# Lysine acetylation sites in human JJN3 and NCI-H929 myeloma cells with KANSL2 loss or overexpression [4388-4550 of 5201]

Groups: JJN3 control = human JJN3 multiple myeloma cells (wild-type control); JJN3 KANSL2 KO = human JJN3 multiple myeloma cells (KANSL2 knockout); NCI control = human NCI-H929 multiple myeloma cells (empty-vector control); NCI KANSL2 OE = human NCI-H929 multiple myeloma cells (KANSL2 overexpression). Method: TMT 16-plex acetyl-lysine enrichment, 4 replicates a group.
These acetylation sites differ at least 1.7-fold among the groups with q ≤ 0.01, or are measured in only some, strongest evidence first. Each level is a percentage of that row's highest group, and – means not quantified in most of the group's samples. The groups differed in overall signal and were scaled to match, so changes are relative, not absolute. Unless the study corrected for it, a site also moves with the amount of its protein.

Lamin-B2 (LMNB2 K494) [Q03252]: JJN3 control = 61, JJN3 KANSL2 KO = 49, NCI control = 100, NCI KANSL2 OE = 70; Talin-1 (TLN1 K1068) [Q9Y490]: JJN3 control = 63, JJN3 KANSL2 KO = 50, NCI control = 100, NCI KANSL2 OE = 90; Enhancer of rudimentary homolog (ERH K41) [P84090]: JJN3 control = 57, JJN3 KANSL2 KO = 67, NCI control = 95, NCI KANSL2 OE = 100; Jerky protein homolog (JRK K4) [O75564]: JJN3 control = 65, JJN3 KANSL2 KO = 100, NCI control = 59, NCI KANSL2 OE = 41; Serine/arginine repetitive matrix protein 1 (SRRM1 K36) [Q8IYB3]: JJN3 control = 54, JJN3 KANSL2 KO = 55, NCI control = 100, NCI KANSL2 OE = 99; ATP-dependent RNA helicase DDX24 (DDX24 K381) [Q9GZR7]: JJN3 control = 70, JJN3 KANSL2 KO = 47, NCI control = 74, NCI KANSL2 OE = 100; Translation machinery-associated protein 7 (TMA7 K50) [Q9Y2S6]: JJN3 control = 100, JJN3 KANSL2 KO = 88, NCI control = 54, NCI KANSL2 OE = 59; FACT complex subunit SSRP1 (SSRP1 K33) [Q08945]: JJN3 control = 100, JJN3 KANSL2 KO = 56, NCI control = 97, NCI KANSL2 OE = 95; Nucleolar and coiled-body phosphoprotein 1 (NOLC1 K401) [Q14978]: JJN3 control = 85, JJN3 KANSL2 KO = 100, NCI control = 44, NCI KANSL2 OE = 48; Zinc finger CCCH domain-containing protein 18 (ZC3H18 K158) [Q86VM9]: JJN3 control = 100, JJN3 KANSL2 KO = 93, NCI control = 41, NCI KANSL2 OE = 61; Kinectin (KTN1 K476) [Q86UP2]: JJN3 control = 49, JJN3 KANSL2 KO = 58, NCI control = 84, NCI KANSL2 OE = 100; Ubiquitin carboxyl-terminal hydrolase 42 (USP42 K702) [Q9H9J4]: JJN3 control = 100, JJN3 KANSL2 KO = 77, NCI control = 53, NCI KANSL2 OE = 63; Alpha-enolase (ENO1 K330) [P06733]: JJN3 control = 48, JJN3 KANSL2 KO = 51, NCI control = 100, NCI KANSL2 OE = 79; Serine/arginine repetitive matrix protein 1 (SRRM1 K472) [Q8IYB3]: JJN3 control = 76, JJN3 KANSL2 KO = 100, NCI control = 56, NCI KANSL2 OE = 58; Choline-phosphate cytidylyltransferase A (PCYT1A K8) [P49585]: JJN3 control = 100, JJN3 KANSL2 KO = 83, NCI control = 36, NCI KANSL2 OE = 54; G patch domain-containing protein 8 (GPATCH8 K121) [Q9UKJ3]: JJN3 control = 80, JJN3 KANSL2 KO = 100, NCI control = 57, NCI KANSL2 OE = 65; Myosin-9 (MYH9 K910) [P35579]: JJN3 control = 100, JJN3 KANSL2 KO = 85, NCI control = 51, NCI KANSL2 OE = 44.
Alpha-endosulfine (ENSA K4) [O43768]: JJN3 control = 96, JJN3 KANSL2 KO = 100, NCI control = 50, NCI KANSL2 OE = 51; Small ribosomal subunit protein eS1 (RPS3A K34) [P61247]: JJN3 control = 48, JJN3 KANSL2 KO = 58, NCI control = 100, NCI KANSL2 OE = 84; Cathepsin D (CTSD K357) [P07339]: JJN3 control = 51, JJN3 KANSL2 KO = 59, NCI control = 100, NCI KANSL2 OE = 91; Probable rRNA-processing protein EBP2 (EBNA1BP2 K187) [Q99848]: JJN3 control = 46, JJN3 KANSL2 KO = 49, NCI control = 87, NCI KANSL2 OE = 100; Mitogen-activated protein kinase 8 (MAPK8 K308) [P45983]: JJN3 control = 100, JJN3 KANSL2 KO = 83, NCI control = 55, NCI KANSL2 OE = 54; Ribosome-releasing factor 2, mitochondrial (GFM2 K196) [Q969S9]: JJN3 control = 60, JJN3 KANSL2 KO = 56, NCI control = 100, NCI KANSL2 OE = 94; Isocitrate dehydrogenase [NADP] cytoplasmic (IDH1 K406) [O75874]: JJN3 control = 54, JJN3 KANSL2 KO = 57, NCI control = 100, NCI KANSL2 OE = 82; Ubiquitin recognition factor in ER-associated degradation protein 1 (UFD1 K250) [Q92890]: JJN3 control = 95, JJN3 KANSL2 KO = 100, NCI control = 52, NCI KANSL2 OE = 56; Zinc finger and BTB domain-containing protein 7A (ZBTB7A K536) [O95365]: JJN3 control = 64, JJN3 KANSL2 KO = 53, NCI control = 87, NCI KANSL2 OE = 100; Very-long-chain enoyl-CoA reductase (TECR K60) [Q9NZ01]: JJN3 control = 76, JJN3 KANSL2 KO = 55, NCI control = 91, NCI KANSL2 OE = 100; E3 ubiquitin-protein ligase HECTD1 (HECTD1 K1329) [Q9ULT8]: JJN3 control = 56, JJN3 KANSL2 KO = 65, NCI control = 91, NCI KANSL2 OE = 100; Succinate--CoA ligase [GDP-forming] subunit beta, mitochondrial (SUCLG2 K271) [Q96I99]: JJN3 control = 100, JJN3 KANSL2 KO = 96, NCI control = 64, NCI KANSL2 OE = 56; Far upstream element-binding protein 1 (FUBP1 K591) [Q96AE4]: JJN3 control = 53, JJN3 KANSL2 KO = 61, NCI control = 100, NCI KANSL2 OE = 94; Protein FAM210A (FAM210A K257) [Q96ND0]: JJN3 control = 67, JJN3 KANSL2 KO = 55, NCI control = 100, NCI KANSL2 OE = 87; Protein FAM195B (FAM195B K74) [I3L2L5]: JJN3 control = 65, JJN3 KANSL2 KO = 100, NCI control = 50, NCI KANSL2 OE = 52; FAD synthase (FLAD1 K378) [Q8NFF5]: JJN3 control = 56, JJN3 KANSL2 KO = 59, NCI control = 100, NCI KANSL2 OE = 96; Cell cycle checkpoint protein RAD17 (RAD17 K313) [O75943]: JJN3 control = 61, JJN3 KANSL2 KO = 49, NCI control = 85, NCI KANSL2 OE = 100.
Carnosine N-methyltransferase (CARNMT1 K146) [Q8N4J0]: JJN3 control = 51, JJN3 KANSL2 KO = 62, NCI control = 100, NCI KANSL2 OE = 97; Inhibitor of growth protein 5 (ING5 K154) [Q8WYH8]: JJN3 control = 66, JJN3 KANSL2 KO = 100, NCI control = 65, NCI KANSL2 OE = 52; Isocitrate dehydrogenase [NADP], mitochondrial (IDH2 K106) [P48735]: JJN3 control = 59, JJN3 KANSL2 KO = 50, NCI control = 100, NCI KANSL2 OE = 78; Non-selective voltage-gated ion channel VDAC1 (VDAC1 K96) [P21796]: JJN3 control = 63, JJN3 KANSL2 KO = 57, NCI control = 100, NCI KANSL2 OE = 86; Small ribosomal subunit protein eS6 (RPS6 K211) [P62753]: JJN3 control = 57, JJN3 KANSL2 KO = 63, NCI control = 86, NCI KANSL2 OE = 100; ATP-citrate synthase (ACLY K4) [P53396]: JJN3 control = 91, JJN3 KANSL2 KO = 100, NCI control = 54, NCI KANSL2 OE = 50; Double-stranded RNA-specific adenosine deaminase (ADAR K665) [P55265]: JJN3 control = 51, JJN3 KANSL2 KO = 58, NCI control = 100, NCI KANSL2 OE = 99; ATP-dependent RNA helicase DDX39A (DDX39A/DDX39B K161) [O00148]: JJN3 control = 51, JJN3 KANSL2 KO = 50, NCI control = 99, NCI KANSL2 OE = 100; 28S ribosomal protein S22, mitochondrial (MRPS22 K211) [P82650]: JJN3 control = 92, JJN3 KANSL2 KO = 100, NCI control = 60, NCI KANSL2 OE = 55; Guanine nucleotide-binding protein-like 3 (GNL3 K75) [Q9BVP2]: JJN3 control = 56, JJN3 KANSL2 KO = 58, NCI control = 94, NCI KANSL2 OE = 100; Hepatoma-derived growth factor (HDGF K105) [P51858]: JJN3 control = 55, JJN3 KANSL2 KO = 74, NCI control = 100, NCI KANSL2 OE = 99; NAD-dependent protein deacylase sirtuin-5, mitochondrial (SIRT5 K203) [Q9NXA8]: JJN3 control = 100, JJN3 KANSL2 KO = 87, NCI control = 55, NCI KANSL2 OE = 61; Large ribosomal subunit protein eL34 (RPL34 K19) [P49207]: JJN3 control = 53, JJN3 KANSL2 KO = 66, NCI control = 79, NCI KANSL2 OE = 100; Stress-70 protein, mitochondrial (HSPA9 K625) [P38646]: JJN3 control = 46, JJN3 KANSL2 KO = 51, NCI control = 100, NCI KANSL2 OE = 98; AF4/FMR2 family member 4 (AFF4 K759) [Q9UHB7]: JJN3 control = 51, JJN3 KANSL2 KO = 73, NCI control = 100, NCI KANSL2 OE = 96; KRR1 small subunit processome component homolog (KRR1 K15) [Q13601]: JJN3 control = 57, JJN3 KANSL2 KO = 74, NCI control = 96, NCI KANSL2 OE = 100; Nuclear receptor corepressor 2 (NCOR2 K1083) [C9J7T7]: JJN3 control = 79, JJN3 KANSL2 KO = 100, NCI control = 58, NCI KANSL2 OE = 58.
Thymocyte nuclear protein 1 (THYN1 K42) [Q9P016]: JJN3 control = 80, JJN3 KANSL2 KO = 56, NCI control = 100, NCI KANSL2 OE = 84; Coatomer subunit alpha (COPA K271) [P53621]: JJN3 control = 62, JJN3 KANSL2 KO = 56, NCI control = 100, NCI KANSL2 OE = 100; Lymphocyte-specific protein 1 (LSP1 K304) [P33241]: JJN3 control = 100, JJN3 KANSL2 KO = 85, NCI control = 55, NCI KANSL2 OE = 55; Protein arginine N-methyltransferase 5 (PRMT5 K200) [O14744]: JJN3 control = 55, JJN3 KANSL2 KO = 50, NCI control = 78, NCI KANSL2 OE = 100; Probable tRNA(His) guanylyltransferase (THG1L K263) [Q9NWX6]: JJN3 control = 84, JJN3 KANSL2 KO = 100, NCI control = 59, NCI KANSL2 OE = 57; Stress-associated endoplasmic reticulum protein 1 (SERP1 K13) [Q9Y6X1]: JJN3 control = 54, JJN3 KANSL2 KO = 65, NCI control = 100, NCI KANSL2 OE = 87; Serine/threonine-protein phosphatase 1 regulatory subunit 10 (PPP1R10 K406) [Q96QC0]: JJN3 control = 95, JJN3 KANSL2 KO = 100, NCI control = 56, NCI KANSL2 OE = 62; Lamin-B1 (LMNB1 K532) [P20700]: JJN3 control = 66, JJN3 KANSL2 KO = 56, NCI control = 100, NCI KANSL2 OE = 97; RNA cytosine C(5)-methyltransferase NSUN2 (NSUN2 K28) [Q08J23]: JJN3 control = 100, JJN3 KANSL2 KO = 65, NCI control = 54, NCI KANSL2 OE = 61; Probable ATP-dependent RNA helicase DDX46 (DDX46 K363) [Q7L014]: JJN3 control = 49, JJN3 KANSL2 KO = 51, NCI control = 88, NCI KANSL2 OE = 100; Alanine--tRNA ligase, cytoplasmic (AARS1 K650) [P49588]: JJN3 control = 62, JJN3 KANSL2 KO = 40, NCI control = 100, NCI KANSL2 OE = 91; Transcription factor p65 (RELA K195) [Q04206]: JJN3 control = 100, JJN3 KANSL2 KO = 83, NCI control = 40, NCI KANSL2 OE = 64; Tyrosine-protein phosphatase non-receptor type 1 (PTPN1 K347) [P18031]: JJN3 control = 46, JJN3 KANSL2 KO = 37, NCI control = 100, NCI KANSL2 OE = 96; Ubiquitin-like domain-containing CTD phosphatase 1 (UBLCP1 K60) [Q8WVY7]: JJN3 control = 69, JJN3 KANSL2 KO = 52, NCI control = 100, NCI KANSL2 OE = 100; Proteasome subunit alpha type-7 (PSMA7 K236) [O14818]: JJN3 control = 51, JJN3 KANSL2 KO = 58, NCI control = 100, NCI KANSL2 OE = 82; Glutamine--tRNA ligase (QARS1 K412) [P47897]: JJN3 control = 100, JJN3 KANSL2 KO = 88, NCI control = 55, NCI KANSL2 OE = 71; Nodal modulator 1 (NOMO1 K170) [Q15155]: JJN3 control = 46, JJN3 KANSL2 KO = 52, NCI control = 100, NCI KANSL2 OE = 94.
Ubiquitin-associated protein 2-like (UBAP2L K484) [Q14157]: JJN3 control = 49, JJN3 KANSL2 KO = 100, NCI control = 60, NCI KANSL2 OE = 51; Protein LTV1 homolog (LTV1 K397) [Q96GA3]: JJN3 control = 53, JJN3 KANSL2 KO = 61, NCI control = 79, NCI KANSL2 OE = 100; Protein RTF2 homolog (RTFDC1 K103) [A0A0A0MQR2]: JJN3 control = 100, JJN3 KANSL2 KO = 68, NCI control = 54, NCI KANSL2 OE = 64; Cell surface hyaluronidase CEMIP2 (CEMIP2 K48) [Q9UHN6]: JJN3 control = 100, JJN3 KANSL2 KO = 99, NCI control = 59, NCI KANSL2 OE = 52; Large ribosomal subunit protein uL30 (RPL7 K161) [P18124]: JJN3 control = 51, JJN3 KANSL2 KO = 64, NCI control = 80, NCI KANSL2 OE = 100; Protein disulfide-isomerase (P4HB K436) [P07237]: JJN3 control = 61, JJN3 KANSL2 KO = 46, NCI control = 100, NCI KANSL2 OE = 90; SH2 domain-containing protein 2A (SH2D2A K237) [Q9NP31]: JJN3 control = 62, JJN3 KANSL2 KO = 57, NCI control = 99, NCI KANSL2 OE = 100; Treacle protein (TCOF1 K261) [Q13428]: JJN3 control = 84, JJN3 KANSL2 KO = 100, NCI control = 61, NCI KANSL2 OE = 57; Polyglutamine-binding protein 1 (PQBP1 K109) [O60828]: JJN3 control = 79, JJN3 KANSL2 KO = 100, NCI control = 58, NCI KANSL2 OE = 53; Pleiotropic regulator 1 (PLRG1 K180) [O43660]: JJN3 control = 94, JJN3 KANSL2 KO = 100, NCI control = 55, NCI KANSL2 OE = 63; Glutathione S-transferase omega-1 (GSTO1 K188) [P78417]: JJN3 control = 76, JJN3 KANSL2 KO = 51, NCI control = 100, NCI KANSL2 OE = 96; ATP-dependent RNA helicase DDX18 (DDX18 K135) [Q9NVP1]: JJN3 control = 100, JJN3 KANSL2 KO = 100, NCI control = 57, NCI KANSL2 OE = 59; Flap endonuclease 1 (FEN1 K369) [P39748]: JJN3 control = 100, JJN3 KANSL2 KO = 77, NCI control = 64, NCI KANSL2 OE = 55; Protein FAM136A (FAM136A K104) [Q96C01]: JJN3 control = 48, JJN3 KANSL2 KO = 48, NCI control = 100, NCI KANSL2 OE = 82; Transcription factor A, mitochondrial (TFAM K136) [Q00059]: JJN3 control = 100, JJN3 KANSL2 KO = 49, NCI control = 73, NCI KANSL2 OE = 68; Polyglutamine-binding protein 1 (PQBP1 K174) [O60828]: JJN3 control = 57, JJN3 KANSL2 KO = 100, NCI control = 55, NCI KANSL2 OE = 50; Protein disulfide-isomerase A3 (PDIA3 K82) [P30101]: JJN3 control = 47, JJN3 KANSL2 KO = 42, NCI control = 100, NCI KANSL2 OE = 85.
Tubulin beta-4B chain (TUBB4B/TUBB2A K324) [P68371]: JJN3 control = 62, JJN3 KANSL2 KO = 50, NCI control = 100, NCI KANSL2 OE = 89; EH domain-containing protein 3 (EHD3 K468) [Q9NZN3]: JJN3 control = 71, JJN3 KANSL2 KO = 100, NCI control = 62, NCI KANSL2 OE = 55; DNA replication licensing factor MCM6 (MCM6 K95) [Q14566]: JJN3 control = 65, JJN3 KANSL2 KO = 48, NCI control = 100, NCI KANSL2 OE = 95; Serine/threonine-protein kinase MRCK beta (CDC42BPB K564) [Q9Y5S2]: JJN3 control = 53, JJN3 KANSL2 KO = 45, NCI control = 100, NCI KANSL2 OE = 97; Nuclear mitotic apparatus protein 1 (NUMA1 K303) [Q14980]: JJN3 control = 55, JJN3 KANSL2 KO = 45, NCI control = 100, NCI KANSL2 OE = 94; Thiol S-methyltransferase TMT1A (TMT1A K219) [Q9H8H3]: JJN3 control = 82, JJN3 KANSL2 KO = 56, NCI control = 100, NCI KANSL2 OE = 71; Aldose 1-epimerase (GALM K254) [Q96C23]: JJN3 control = 52, JJN3 KANSL2 KO = 64, NCI control = 100, NCI KANSL2 OE = 98; Eukaryotic translation initiation factor 5B (EIF5B K777) [A0A087WUT6]: JJN3 control = 55, JJN3 KANSL2 KO = 63, NCI control = 94, NCI KANSL2 OE = 100; RNA polymerase II-associated protein 3 (RPAP3 K286) [Q9H6T3]: JJN3 control = 55, JJN3 KANSL2 KO = 58, NCI control = 95, NCI KANSL2 OE = 100; Pre-mRNA-splicing factor RBM22 (RBM22 K185) [Q9NW64]: JJN3 control = 74, JJN3 KANSL2 KO = 41, NCI control = 58, NCI KANSL2 OE = 100; Serine/threonine-protein kinase TAO2 (TAOK2 K552) [Q9UL54]: JJN3 control = 100, JJN3 KANSL2 KO = 78, NCI control = 39, NCI KANSL2 OE = 45; RING finger protein 214 (RNF214 K142) [Q8ND24]: JJN3 control = 100, JJN3 KANSL2 KO = 70, NCI control = 44, NCI KANSL2 OE = 55; PRKR-interacting protein 1 (PRKRIP1 K126) [Q9H875]: JJN3 control = 50, JJN3 KANSL2 KO = 55, NCI control = 97, NCI KANSL2 OE = 100; Malate dehydrogenase, cytoplasmic (MDH1 K73) [P40925]: JJN3 control = 51, JJN3 KANSL2 KO = 55, NCI control = 100, NCI KANSL2 OE = 79; Ubiquitin carboxyl-terminal hydrolase 8 (USP8 K416) [P40818]: JJN3 control = 100, JJN3 KANSL2 KO = 96, NCI control = 53, NCI KANSL2 OE = 56; WD repeat-containing protein 3 (WDR3 K782) [Q9UNX4]: JJN3 control = 100, JJN3 KANSL2 KO = 77, NCI control = 52, NCI KANSL2 OE = 67; Iron-sulfur cluster assembly 1 homolog, mitochondrial (ISCA1 K42) [Q9BUE6]: JJN3 control = 54, JJN3 KANSL2 KO = 59, NCI control = 92, NCI KANSL2 OE = 100.
Probable ATP-dependent RNA helicase DDX5 (DDX5 K32) [P17844]: JJN3 control = 67, JJN3 KANSL2 KO = 100, NCI control = 57, NCI KANSL2 OE = 70; Protein RRP5 homolog (PDCD11 K1521) [Q14690]: JJN3 control = 49, JJN3 KANSL2 KO = 58, NCI control = 100, NCI KANSL2 OE = 82; ATP-dependent RNA helicase DDX1 (DDX1 K75) [Q92499]: JJN3 control = 61, JJN3 KANSL2 KO = 52, NCI control = 100, NCI KANSL2 OE = 68; CLOCK-interacting pacemaker (CIPC K169) [Q9C0C6]: JJN3 control = 100, JJN3 KANSL2 KO = 52, NCI control = 60, NCI KANSL2 OE = 51; Small ribosomal subunit protein eS6 (RPS6 K143) [P62753]: JJN3 control = 54, JJN3 KANSL2 KO = 57, NCI control = 100, NCI KANSL2 OE = 98; Protein disulfide-isomerase A6 (PDIA6 K73) [Q15084]: JJN3 control = 55, JJN3 KANSL2 KO = 48, NCI control = 100, NCI KANSL2 OE = 90; T-complex protein 1 subunit theta (CCT8 K439) [P50990]: JJN3 control = 58, JJN3 KANSL2 KO = 50, NCI control = 82, NCI KANSL2 OE = 100; Protein FAM92B (FAM92B K36) [A0A087WU51]: JJN3 control = 100, JJN3 KANSL2 KO = 93, NCI control = 65, NCI KANSL2 OE = 56; Protein SDA1 homolog (SDAD1 K254) [Q9NVU7]: JJN3 control = 75, JJN3 KANSL2 KO = 100, NCI control = 52, NCI KANSL2 OE = 64; M-phase phosphoprotein 6 (MPHOSPH6 K150) [Q99547]: JJN3 control = 97, JJN3 KANSL2 KO = 100, NCI control = 46, NCI KANSL2 OE = 59; Very-long-chain 3-oxoacyl-CoA reductase (HSD17B12 K261) [Q53GQ0]: JJN3 control = 85, JJN3 KANSL2 KO = 54, NCI control = 94, NCI KANSL2 OE = 100; DNA-directed RNA polymerase, mitochondrial (POLRMT K380) [O00411]: JJN3 control = 55, JJN3 KANSL2 KO = 65, NCI control = 84, NCI KANSL2 OE = 100; Serine/threonine-protein phosphatase 2A 65 kDa regulatory subunit A alpha isoform (PPP2R1A K467) [P30153]: JJN3 control = 45, JJN3 KANSL2 KO = 50, NCI control = 100, NCI KANSL2 OE = 95; Nuclear receptor coactivator 3 (NCOA3 K708) [Q9Y6Q9]: JJN3 control = 63, JJN3 KANSL2 KO = 100, NCI control = 55, NCI KANSL2 OE = 53; 2-oxoglutarate dehydrogenase, mitochondrial (OGDH K577) [Q02218]: JJN3 control = 100, JJN3 KANSL2 KO = 57, NCI control = 68, NCI KANSL2 OE = 79; Kanadaptin (SLC4A1AP K34) [Q9BWU0]: JJN3 control = 100, JJN3 KANSL2 KO = 51, NCI control = 44, NCI KANSL2 OE = 68; SWI/SNF complex subunit SMARCC1 (SMARCC1 K401) [Q92922]: JJN3 control = 100, JJN3 KANSL2 KO = 94, NCI control = 52, NCI KANSL2 OE = 55.
Proliferation marker protein Ki-67 (MKI67 K2730) [P46013]: JJN3 control = 62, JJN3 KANSL2 KO = 53, NCI control = 85, NCI KANSL2 OE = 100; Proliferation marker protein Ki-67 (MKI67 K2104) [P46013]: JJN3 control = 48, JJN3 KANSL2 KO = 46, NCI control = 91, NCI KANSL2 OE = 100; Small ribosomal subunit protein eS7 (RPS7 K160) [P62081]: JJN3 control = 57, JJN3 KANSL2 KO = 56, NCI control = 100, NCI KANSL2 OE = 90; Protein PRRC2A (PRRC2A K489) [P48634]: JJN3 control = 61, JJN3 KANSL2 KO = 100, NCI control = 59, NCI KANSL2 OE = 52; Proteasome subunit alpha type-4 (PSMA4 K238) [P25789]: JJN3 control = 54, JJN3 KANSL2 KO = 53, NCI control = 97, NCI KANSL2 OE = 100; Calnexin (CANX K380) [P27824]: JJN3 control = 57, JJN3 KANSL2 KO = 60, NCI control = 98, NCI KANSL2 OE = 100; Probable glutamate--tRNA ligase, mitochondrial (EARS2 K447) [Q5JPH6]: JJN3 control = 58, JJN3 KANSL2 KO = 69, NCI control = 92, NCI KANSL2 OE = 100; Microtubule-associated protein 4 (MAP4 K933) [P27816]: JJN3 control = 100, JJN3 KANSL2 KO = 73, NCI control = 50, NCI KANSL2 OE = 44; Gamma-tubulin complex component 5 (TUBGCP5 K570) [Q96RT8]: JJN3 control = 93, JJN3 KANSL2 KO = 100, NCI control = 67, NCI KANSL2 OE = 49; Mitotic checkpoint protein BUB3 (BUB3 K179) [O43684]: JJN3 control = 56, JJN3 KANSL2 KO = 57, NCI control = 77, NCI KANSL2 OE = 100; Telomerase RNA component interacting RNase (TRIR K170) [Q9BQ61]: JJN3 control = 56, JJN3 KANSL2 KO = 55, NCI control = 100, NCI KANSL2 OE = 94; SAFB-like transcription modulator (SLTM K1024) [Q9NWH9]: JJN3 control = 68, JJN3 KANSL2 KO = 100, NCI control = 62, NCI KANSL2 OE = 55; Thimet oligopeptidase (THOP1 K103) [P52888]: JJN3 control = 45, JJN3 KANSL2 KO = 47, NCI control = 100, NCI KANSL2 OE = 97; Endoplasmin (HSP90B1 K663) [P14625]: JJN3 control = 53, JJN3 KANSL2 KO = 46, NCI control = 100, NCI KANSL2 OE = 92; Structural maintenance of chromosomes protein 6 (SMC6 K350) [Q96SB8]: JJN3 control = 100, JJN3 KANSL2 KO = 87, NCI control = 61, NCI KANSL2 OE = 54; DnaJ homolog subfamily A member 1 (DNAJA1 K37) [P31689]: JJN3 control = 100, JJN3 KANSL2 KO = 89, NCI control = 51, NCI KANSL2 OE = 50; Developmentally-regulated GTP-binding protein 1 (DRG1 K61) [Q9Y295]: JJN3 control = 41, JJN3 KANSL2 KO = 64, NCI control = 90, NCI KANSL2 OE = 100.
Ezrin (EZR K458) [P15311]: JJN3 control = 58, JJN3 KANSL2 KO = 52, NCI control = 100, NCI KANSL2 OE = 87; Exportin-2 (CSE1L K440) [P55060]: JJN3 control = 100, JJN3 KANSL2 KO = 92, NCI control = 56, NCI KANSL2 OE = 51; Prefoldin subunit 6 (PFDN6 K88) [O15212]: JJN3 control = 60, JJN3 KANSL2 KO = 52, NCI control = 93, NCI KANSL2 OE = 100; Kinectin (KTN1 K740) [Q86UP2]: JJN3 control = 48, JJN3 KANSL2 KO = 62, NCI control = 100, NCI KANSL2 OE = 99; Protein spire homolog 1 (SPIRE1 K378) [Q08AE8]: JJN3 control = 100, JJN3 KANSL2 KO = 77, NCI control = 47, NCI KANSL2 OE = 46; THO complex subunit 1 (THOC1 K425) [Q96FV9]: JJN3 control = 100, JJN3 KANSL2 KO = 86, NCI control = 57, NCI KANSL2 OE = 57; Polyribonucleotide nucleotidyltransferase 1, mitochondrial (PNPT1 K521) [Q8TCS8]: JJN3 control = 55, JJN3 KANSL2 KO = 62, NCI control = 100, NCI KANSL2 OE = 100; Set1/Ash2 histone methyltransferase complex subunit ASH2 (ASH2L K294) [Q9UBL3]: JJN3 control = 91, JJN3 KANSL2 KO = 100, NCI control = 50, NCI KANSL2 OE = 47; Ribosomal L1 domain-containing protein 1 (RSL1D1 K345) [O76021]: JJN3 control = 55, JJN3 KANSL2 KO = 79, NCI control = 100, NCI KANSL2 OE = 100; Lysine-specific demethylase PHF2 (PHF2 K642) [O75151]: JJN3 control = 100, JJN3 KANSL2 KO = 85, NCI control = 54, NCI KANSL2 OE = 57; Lon protease homolog, mitochondrial (LONP1 K594) [P36776]: JJN3 control = 45, JJN3 KANSL2 KO = 59, NCI control = 100, NCI KANSL2 OE = 69; Caspase-7 (CASP7 K38) [P55210]: JJN3 control = 80, JJN3 KANSL2 KO = 54, NCI control = 100, NCI KANSL2 OE = 89; Endoplasmin (HSP90B1 K168) [P14625]: JJN3 control = 54, JJN3 KANSL2 KO = 57, NCI control = 100, NCI KANSL2 OE = 88; Threonine--tRNA ligase, mitochondrial (TARS2 K215) [Q9BW92]: JJN3 control = 73, JJN3 KANSL2 KO = 53, NCI control = 100, NCI KANSL2 OE = 97; Heat shock 70 kDa protein 4 (HSPA4 K764) [P34932]: JJN3 control = 52, JJN3 KANSL2 KO = 51, NCI control = 99, NCI KANSL2 OE = 100; Phosphatidylinositol 4,5-bisphosphate 3-kinase catalytic subunit beta isoform (PIK3CB K121) [P42338]: JJN3 control = 49, JJN3 KANSL2 KO = 62, NCI control = 91, NCI KANSL2 OE = 100; 26S proteasome non-ATPase regulatory subunit 12 (PSMD12 K98) [O00232]: JJN3 control = 55, JJN3 KANSL2 KO = 65, NCI control = 100, NCI KANSL2 OE = 100.
Ubiquinol-cytochrome-c reductase complex assembly factor 2 (UQCC2 K11) [Q9BRT2]: JJN3 control = 100, JJN3 KANSL2 KO = 90, NCI control = 57, NCI KANSL2 OE = 57; Mediator of RNA polymerase II transcription subunit 1 (MED1 K2) [Q15648]: JJN3 control = 74, JJN3 KANSL2 KO = 100, NCI control = 56, NCI KANSL2 OE = 66; Glycylpeptide N-tetradecanoyltransferase 1 (NMT1 K142) [P30419]: JJN3 control = 92, JJN3 KANSL2 KO = 100, NCI control = 52, NCI KANSL2 OE = 57; DNA polymerase zeta catalytic subunit (REV3L K826) [O60673]: JJN3 control = 74, JJN3 KANSL2 KO = 57, NCI control = 100, NCI KANSL2 OE = 100; Trifunctional purine biosynthetic protein adenosine-3 (GART K452) [P22102]: JJN3 control = 100, JJN3 KANSL2 KO = 83, NCI control = 56, NCI KANSL2 OE = 57; Translation machinery-associated protein 16 (TMA16 K169) [Q96EY4]: JJN3 control = 58, JJN3 KANSL2 KO = 51, NCI control = 100, NCI KANSL2 OE = 92; Hypoxia up-regulated protein 1 (HYOU1 K529) [Q9Y4L1]: JJN3 control = 70, JJN3 KANSL2 KO = 56, NCI control = 100, NCI KANSL2 OE = 92; Protein strawberry notch homolog 1 (SBNO1 K149) [A3KN83]: JJN3 control = 68, JJN3 KANSL2 KO = 100, NCI control = 55, NCI KANSL2 OE = 54; Heterogeneous nuclear ribonucleoprotein L (HNRNPL K34) [P14866]: JJN3 control = 100, JJN3 KANSL2 KO = 85, NCI control = 51, NCI KANSL2 OE = 50; La-related protein 4B (LARP4B K700) [Q92615]: JJN3 control = 100, JJN3 KANSL2 KO = 59, NCI control = 50, NCI KANSL2 OE = 57.